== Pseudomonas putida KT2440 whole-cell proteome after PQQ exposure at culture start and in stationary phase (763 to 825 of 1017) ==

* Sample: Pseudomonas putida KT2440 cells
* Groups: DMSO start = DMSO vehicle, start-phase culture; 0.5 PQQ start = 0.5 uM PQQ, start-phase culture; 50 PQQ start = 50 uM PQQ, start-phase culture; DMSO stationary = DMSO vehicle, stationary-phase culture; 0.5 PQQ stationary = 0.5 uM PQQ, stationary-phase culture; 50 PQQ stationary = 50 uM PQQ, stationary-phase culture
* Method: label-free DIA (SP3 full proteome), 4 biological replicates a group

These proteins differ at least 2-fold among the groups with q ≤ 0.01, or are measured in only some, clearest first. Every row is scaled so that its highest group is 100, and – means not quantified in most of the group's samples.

{"gene": "arcC", "accession": "Q88P54", "protein name": "Carbamate kinase", "DMSO start": 75, "0.5 PQQ start": 73, "50 PQQ start": 45, "DMSO stationary": 100, "0.5 PQQ stationary": 87, "50 PQQ stationary": 93}
{"gene": "PP_2422", "accession": "Q88K69", "protein name": "Carboxymuconolactone decarboxylase-like domain-containing protein", "DMSO start": 80, "0.5 PQQ start": 75, "50 PQQ start": 44, "DMSO stationary": 91, "0.5 PQQ stationary": 100, "50 PQQ stationary": 91}
{"gene": "tsaA", "accession": "Q88NW9", "protein name": "Thioredoxin peroxidase", "DMSO start": 84, "0.5 PQQ start": 100, "50 PQQ start": 40, "DMSO stationary": 57, "0.5 PQQ stationary": 63, "50 PQQ stationary": 69}
{"gene": "nhaP", "accession": "Q88D53", "protein name": "NhaP-type Na+/H+ and K+/H+ antiporters", "DMSO start": 59, "0.5 PQQ start": 100, "50 PQQ start": 45, "DMSO stationary": 26, "0.5 PQQ stationary": 35, "50 PQQ stationary": 45}
{"gene": "yefM", "accession": "Q88IQ9", "protein name": "Antitoxin", "DMSO start": 53, "0.5 PQQ start": 40, "50 PQQ start": 55, "DMSO stationary": 100, "0.5 PQQ stationary": 96, "50 PQQ stationary": 94}
{"gene": "PP_1707", "accession": "Q88M67", "protein name": "D-isomer specific 2-hydroxyacid dehydrogenase family protein", "DMSO start": 61, "0.5 PQQ start": 61, "50 PQQ start": 100, "DMSO stationary": 45, "0.5 PQQ stationary": 42, "50 PQQ stationary": 42}
{"gene": "PP_0120", "accession": "Q88RK9", "protein name": "High-affinity zinc uptake system protein ZnuA", "DMSO start": 80, "0.5 PQQ start": 50, "50 PQQ start": 47, "DMSO stationary": 100, "0.5 PQQ stationary": 94, "50 PQQ stationary": 91}
{"gene": "leuB", "accession": "Q88LE5", "protein name": "3-isopropylmalate dehydrogenase", "DMSO start": 100, "0.5 PQQ start": 78, "50 PQQ start": 45, "DMSO stationary": 98, "0.5 PQQ stationary": 92, "50 PQQ stationary": 96}
{"gene": "PP_1715", "accession": "Q88M59", "protein name": "DUF1232 domain-containing protein", "DMSO start": 52, "0.5 PQQ start": 100, "50 PQQ start": 72, "DMSO stationary": "–", "0.5 PQQ stationary": "–", "50 PQQ stationary": 22}
{"gene": "ybhP-I", "accession": "Q88HT8", "protein name": "Endonuclease/exonuclease/phosphatase domain-containing protein", "DMSO start": 59, "0.5 PQQ start": 88, "50 PQQ start": 100, "DMSO stationary": 25, "0.5 PQQ stationary": 53, "50 PQQ stationary": 44}
{"gene": "PP_5576", "accession": "A0A140FWC7", "protein name": "Uncharacterized protein", "DMSO start": 52, "0.5 PQQ start": 79, "50 PQQ start": 100, "DMSO stationary": 46, "0.5 PQQ stationary": 47, "50 PQQ stationary": 43}
{"gene": "PP_1454", "accession": "Q88MW4", "protein name": "Gamma carbonic anhydrase family protein", "DMSO start": 75, "0.5 PQQ start": 52, "50 PQQ start": 41, "DMSO stationary": 100, "0.5 PQQ stationary": 95, "50 PQQ stationary": 88}
{"gene": "PP_2500", "accession": "Q88JZ3", "protein name": "Plasmid stabilization protein", "DMSO start": 95, "0.5 PQQ start": 60, "50 PQQ start": 45, "DMSO stationary": 86, "0.5 PQQ stationary": 93, "50 PQQ stationary": 100}
{"gene": "PP_3362", "accession": "Q88HJ4", "protein name": "Transcriptional regulator, AsnC family", "DMSO start": 66, "0.5 PQQ start": 100, "50 PQQ start": 65, "DMSO stationary": 32, "0.5 PQQ stationary": 34, "50 PQQ stationary": 38}
{"gene": "katE", "accession": "Q88RL4", "protein name": "Catalase", "DMSO start": 79, "0.5 PQQ start": 100, "50 PQQ start": 81, "DMSO stationary": 46, "0.5 PQQ stationary": 96, "50 PQQ stationary": 100}
{"gene": "PP_1161", "accession": "Q88NP6", "protein name": "Lipoprotein", "DMSO start": 65, "0.5 PQQ start": 100, "50 PQQ start": 50, "DMSO stationary": 29, "0.5 PQQ stationary": 34, "50 PQQ stationary": 38}
{"gene": "exaE", "accession": "Q88JH7", "protein name": "Transcriptional activator protein ExaE", "DMSO start": 44, "0.5 PQQ start": 29, "50 PQQ start": "–", "DMSO stationary": 100, "0.5 PQQ stationary": 53, "50 PQQ stationary": 41}
{"gene": "PP_2030", "accession": "Q88LA5", "protein name": "DUF4381 domain-containing protein", "DMSO start": 98, "0.5 PQQ start": 48, "50 PQQ start": 75, "DMSO stationary": 97, "0.5 PQQ stationary": 97, "50 PQQ stationary": 100}
{"gene": "PP_3735", "accession": "Q88GI7", "protein name": "ABC transporter ATP-binding protein", "DMSO start": 46, "0.5 PQQ start": 46, "50 PQQ start": 61, "DMSO stationary": 97, "0.5 PQQ stationary": 100, "50 PQQ stationary": 94}
{"gene": "PP_0505", "accession": "Q88QI7", "protein name": "DUF3299 domain-containing protein", "DMSO start": 96, "0.5 PQQ start": 56, "50 PQQ start": 45, "DMSO stationary": 96, "0.5 PQQ stationary": 99, "50 PQQ stationary": 100}
{"gene": "PP_4151", "accession": "Q88FE6", "protein name": "Excisionase domain protein", "DMSO start": 82, "0.5 PQQ start": 67, "50 PQQ start": 49, "DMSO stationary": 92, "0.5 PQQ stationary": 97, "50 PQQ stationary": 100}
{"gene": "PP_3267", "accession": "Q88HT6", "protein name": "Clp protease", "DMSO start": 43, "0.5 PQQ start": 71, "50 PQQ start": 61, "DMSO stationary": 44, "0.5 PQQ stationary": 76, "50 PQQ stationary": 100}
{"gene": "PP_3214", "accession": "Q88HY8", "protein name": "Nucleoside-binding outer membrane protein", "DMSO start": 76, "0.5 PQQ start": 45, "50 PQQ start": 47, "DMSO stationary": 100, "0.5 PQQ stationary": 100, "50 PQQ stationary": 94}
{"gene": "maf-2", "accession": "Q88LM1", "protein name": "7-methyl-GTP pyrophosphatase", "DMSO start": 53, "0.5 PQQ start": 38, "50 PQQ start": 40, "DMSO stationary": 100, "0.5 PQQ stationary": 88, "50 PQQ stationary": 73}
{"gene": "gntT", "accession": "Q88HE3", "protein name": "D-gluconate transporter", "DMSO start": 63, "0.5 PQQ start": 100, "50 PQQ start": 71, "DMSO stationary": 41, "0.5 PQQ stationary": 38, "50 PQQ stationary": 50}
{"gene": "PP_3822", "accession": "Q88GA3", "protein name": "Cytochrome c family protein", "DMSO start": 82, "0.5 PQQ start": 72, "50 PQQ start": 47, "DMSO stationary": 93, "0.5 PQQ stationary": 97, "50 PQQ stationary": 100}
{"gene": "ftsB", "accession": "Q88MF8", "protein name": "Cell division protein FtsB", "DMSO start": 43, "0.5 PQQ start": 45, "50 PQQ start": 100, "DMSO stationary": "–", "0.5 PQQ stationary": "–", "50 PQQ stationary": "–"}
{"gene": "PP_0910", "accession": "Q88PE0", "protein name": "Cytochrome c domain-containing protein", "DMSO start": 45, "0.5 PQQ start": 100, "50 PQQ start": 99, "DMSO stationary": 70, "0.5 PQQ stationary": 58, "50 PQQ stationary": 40}
{"gene": "PP_5293", "accession": "Q88C90", "protein name": "Orotate phosphoribosyltransferase", "DMSO start": 44, "0.5 PQQ start": 45, "50 PQQ start": 42, "DMSO stationary": 82, "0.5 PQQ stationary": 80, "50 PQQ stationary": 100}
{"gene": "yhdY", "accession": "Q88NB3", "protein name": "Amino acid ABC transporter-membrane subunit", "DMSO start": 72, "0.5 PQQ start": 60, "50 PQQ start": 47, "DMSO stationary": 82, "0.5 PQQ stationary": 96, "50 PQQ stationary": 100}
{"gene": "ydfG", "accession": "Q88DG3", "protein name": "3-hydroxy acid dehydrogenase, NADP-dependent / malonic semialdehyde reductase", "DMSO start": 88, "0.5 PQQ start": 67, "50 PQQ start": 47, "DMSO stationary": 100, "0.5 PQQ stationary": 96, "50 PQQ stationary": 97}
{"gene": "maa", "accession": "Q88CL7", "protein name": "Maltose acetyltransferase", "DMSO start": 87, "0.5 PQQ start": 100, "50 PQQ start": 19, "DMSO stationary": 64, "0.5 PQQ stationary": 44, "50 PQQ stationary": 37}
{"gene": "PP_0616", "accession": "Q88Q79", "protein name": "Branched-chain amino acid ABC transporter, ATP binding protein", "DMSO start": 61, "0.5 PQQ start": 100, "50 PQQ start": 59, "DMSO stationary": 44, "0.5 PQQ stationary": 44, "50 PQQ stationary": 39}
{"gene": "PP_2362", "accession": "Q88KC8", "protein name": "Usher protein", "DMSO start": 59, "0.5 PQQ start": 64, "50 PQQ start": 49, "DMSO stationary": 88, "0.5 PQQ stationary": 100, "50 PQQ stationary": 93}
{"gene": "PP_1106", "accession": "Q88NU8", "protein name": "DNA ligase-associated DEXH box helicase", "DMSO start": 72, "0.5 PQQ start": 100, "50 PQQ start": 72, "DMSO stationary": 41, "0.5 PQQ stationary": 79, "50 PQQ stationary": 81}
{"gene": "fliK", "accession": "Q88EU2", "protein name": "Flagellar hook-length control protein FliK", "DMSO start": 76, "0.5 PQQ start": 46, "50 PQQ start": 54, "DMSO stationary": 86, "0.5 PQQ stationary": 100, "50 PQQ stationary": 96}
{"gene": "PP_1789", "accession": "Q88LY7", "protein name": "Hydrolase, haloacid dehalogenase-like family", "DMSO start": 38, "0.5 PQQ start": 76, "50 PQQ start": 100, "DMSO stationary": "–", "0.5 PQQ stationary": "–", "50 PQQ stationary": "–"}
{"gene": "tas", "accession": "Q88N98", "protein name": "NAD(P)-linked reductase", "DMSO start": 75, "0.5 PQQ start": 49, "50 PQQ start": 59, "DMSO stationary": 100, "0.5 PQQ stationary": 85, "50 PQQ stationary": 90}
{"gene": "alkB", "accession": "Q88HF9", "protein name": "Alpha-ketoglutarate-and Fe(II)-dependent dioxygenase", "DMSO start": 68, "0.5 PQQ start": 100, "50 PQQ start": 81, "DMSO stationary": 53, "0.5 PQQ stationary": 60, "50 PQQ stationary": 41}
{"gene": "ampG", "accession": "Q88N61", "protein name": "Muropeptide permease AmpG", "DMSO start": 66, "0.5 PQQ start": 100, "50 PQQ start": 75, "DMSO stationary": 46, "0.5 PQQ stationary": 45, "50 PQQ stationary": 50}
{"gene": "PP_2472", "accession": "Q88K21", "protein name": "Transcriptional regulator, MerR family", "DMSO start": 58, "0.5 PQQ start": 47, "50 PQQ start": 71, "DMSO stationary": 100, "0.5 PQQ stationary": 98, "50 PQQ stationary": 92}
{"gene": "cobB", "accession": "Q88MA1", "protein name": "Hydrogenobyrinate a,c-diamide synthase", "DMSO start": 80, "0.5 PQQ start": 75, "50 PQQ start": 100, "DMSO stationary": 51, "0.5 PQQ stationary": 48, "50 PQQ stationary": 48}
{"gene": "osmC", "accession": "Q88RP0", "protein name": "Stress-induced peroxiredoxin, lipoyl-dependent peroxidase", "DMSO start": 63, "0.5 PQQ start": 70, "50 PQQ start": 65, "DMSO stationary": 44, "0.5 PQQ stationary": 86, "50 PQQ stationary": 100}
{"gene": "tpm", "accession": "Q88LQ9", "protein name": "Thiopurine S-methyltransferase", "DMSO start": 94, "0.5 PQQ start": 83, "50 PQQ start": 45, "DMSO stationary": 99, "0.5 PQQ stationary": 96, "50 PQQ stationary": 100}
{"gene": "PP_0978", "accession": "Q88P75", "protein name": "DNA polymerase III subunit chi", "DMSO start": 56, "0.5 PQQ start": 35, "50 PQQ start": 41, "DMSO stationary": 96, "0.5 PQQ stationary": 100, "50 PQQ stationary": 76}
{"gene": "moaE", "accession": "Q88NB8", "protein name": "Molybdopterin synthase catalytic subunit", "DMSO start": 90, "0.5 PQQ start": 65, "50 PQQ start": 40, "DMSO stationary": 81, "0.5 PQQ stationary": 98, "50 PQQ stationary": 100}
{"gene": "PP_5517", "accession": "A0A140FW72", "protein name": "Phage protein", "DMSO start": 89, "0.5 PQQ start": 70, "50 PQQ start": 42, "DMSO stationary": 100, "0.5 PQQ stationary": 84, "50 PQQ stationary": 76}
{"gene": "PP_5038", "accession": "Q88CZ1", "protein name": "Lipoprotein SmpA/OmlA domain-containing protein", "DMSO start": 92, "0.5 PQQ start": 100, "50 PQQ start": 18, "DMSO stationary": 37, "0.5 PQQ stationary": 66, "50 PQQ stationary": 69}
{"gene": "nuoM", "accession": "Q88FG6", "protein name": "NADH-quinone oxidoreductase subunit M", "DMSO start": 71, "0.5 PQQ start": 100, "50 PQQ start": 79, "DMSO stationary": 56, "0.5 PQQ stationary": 47, "50 PQQ stationary": 54}
{"gene": "PP_0636", "accession": "Q88Q61", "protein name": "Cold shock DNA-binding domain protein", "DMSO start": 83, "0.5 PQQ start": 93, "50 PQQ start": 100, "DMSO stationary": 44, "0.5 PQQ stationary": 42, "50 PQQ stationary": 48}
{"gene": "PP_0893", "accession": "Q88PF7", "protein name": "ThiJ/PfpI family protein", "DMSO start": 68, "0.5 PQQ start": 42, "50 PQQ start": 73, "DMSO stationary": 100, "0.5 PQQ stationary": 91, "50 PQQ stationary": 88}
{"gene": "trxB", "accession": "Q88PR2", "protein name": "Thioredoxin reductase", "DMSO start": 100, "0.5 PQQ start": 72, "50 PQQ start": 46, "DMSO stationary": 79, "0.5 PQQ stationary": 70, "50 PQQ stationary": 73}
{"gene": "PP_4196", "accession": "Q88FA2", "protein name": "Translation initiation factor 2", "DMSO start": 80, "0.5 PQQ start": 75, "50 PQQ start": 35, "DMSO stationary": 100, "0.5 PQQ stationary": 85, "50 PQQ stationary": 89}
{"gene": "PP_1268", "accession": "Q88NE4", "protein name": "HtrA suppressor protein sohA", "DMSO start": 76, "0.5 PQQ start": 54, "50 PQQ start": 40, "DMSO stationary": 100, "0.5 PQQ stationary": 98, "50 PQQ stationary": 95}
{"gene": "nuoA", "accession": "Q88FH7", "protein name": "NADH-quinone oxidoreductase subunit A", "DMSO start": 73, "0.5 PQQ start": 100, "50 PQQ start": 56, "DMSO stationary": 36, "0.5 PQQ stationary": 44, "50 PQQ stationary": 49}
{"gene": "csrA", "accession": "Q88G93", "protein name": "Translational regulator CsrA", "DMSO start": 49, "0.5 PQQ start": 33, "50 PQQ start": 72, "DMSO stationary": 100, "0.5 PQQ stationary": 85, "50 PQQ stationary": 74}
{"gene": "PP_2340", "accession": "Q88KF0", "protein name": "Fe-S protein", "DMSO start": 38, "0.5 PQQ start": 100, "50 PQQ start": 45, "DMSO stationary": 38, "0.5 PQQ stationary": 34, "50 PQQ stationary": 33}
{"gene": "PP_3528", "accession": "Q88H37", "protein name": "ABC transporter, periplasmic substrate-binding protein", "DMSO start": 58, "0.5 PQQ start": 73, "50 PQQ start": 100, "DMSO stationary": 55, "0.5 PQQ stationary": 48, "50 PQQ stationary": 49}
{"gene": "paaC", "accession": "Q88HS7", "protein name": "Ring 1,2-phenylacetyl-CoA epoxidase beta subunit", "DMSO start": 100, "0.5 PQQ start": "–", "50 PQQ start": "–", "DMSO stationary": 34, "0.5 PQQ stationary": 31, "50 PQQ stationary": 32}
{"gene": "ribAB-II", "accession": "Q88GB1", "protein name": "3,4-dihydroxy-2-butanone 4-phosphate synthase", "DMSO start": 58, "0.5 PQQ start": 48, "50 PQQ start": 57, "DMSO stationary": 100, "0.5 PQQ stationary": 84, "50 PQQ stationary": 88}
{"gene": "yciB", "accession": "P59364", "protein name": "Inner membrane-spanning protein YciB", "DMSO start": "–", "0.5 PQQ start": "–", "50 PQQ start": 100, "DMSO stationary": 46, "0.5 PQQ stationary": 38, "50 PQQ stationary": 29}
{"gene": "PP_1788", "accession": "Q88LY8", "protein name": "Uncharacterized protein", "DMSO start": 65, "0.5 PQQ start": 93, "50 PQQ start": 100, "DMSO stationary": 44, "0.5 PQQ stationary": 39, "50 PQQ stationary": 40}
{"gene": "PP_5485", "accession": "A0A140FW39", "protein name": "N-acetyltransferase, GNAT domain", "DMSO start": 62, "0.5 PQQ start": 96, "50 PQQ start": 100, "DMSO stationary": "–", "0.5 PQQ stationary": "–", "50 PQQ stationary": 34}